== Urine metabolites in 12-week-old germ-free, OMM12-colonized and SPF mice ==

Urine was collected from 12-week-old mice that were germ-free, colonized with the twelve-strain defined Oligo-Mouse-Microbiota (OMM12), or carrying a complex specific-pathogen-free (SPF) microbiota acquired by co-housing, all fed the same autoclaved chow. Small polar metabolites were measured by HILIC LC-MS in negative ion mode. Urine carries host-modified products of gut bacterial metabolism, such as sulfated conjugates made in the liver from microbial compounds.

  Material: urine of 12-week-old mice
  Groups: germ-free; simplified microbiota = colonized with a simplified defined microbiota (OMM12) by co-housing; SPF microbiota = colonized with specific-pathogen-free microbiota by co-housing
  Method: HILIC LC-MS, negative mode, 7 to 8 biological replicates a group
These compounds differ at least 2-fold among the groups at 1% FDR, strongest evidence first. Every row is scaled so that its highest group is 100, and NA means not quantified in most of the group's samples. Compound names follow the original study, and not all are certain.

  Indoxyl sulfate: germ-free = <1, simplified microbiota = <1, SPF microbiota = 100
  Ophthalmic acid: germ-free = 100, simplified microbiota = 15, SPF microbiota = 12
  Cytidine: germ-free = 100, simplified microbiota = 22, SPF microbiota = 15
  Glucosamine: germ-free = 100, simplified microbiota = 69, SPF microbiota = 21
  Sorbitol: germ-free = 63, simplified microbiota = 100, SPF microbiota = 20
  Asparagine: germ-free = 100, simplified microbiota = 31, SPF microbiota = 33
  3-(2-Hydroxyphenyl)propanoic acid: germ-free = 92, simplified microbiota = 36, SPF microbiota = 100

Indoxyl sulfate, which the liver makes from indole released from dietary tryptophan by gut bacteria, is found only in SPF urine and is not detected in germ-free or OMM12 mice. This suggests the defined community lacks active indole producers. Urine concentration varies between animals, and no normalisation to creatinine is described, so group differences, such as those in ophthalmic acid or cytidine, may partly reflect dilution.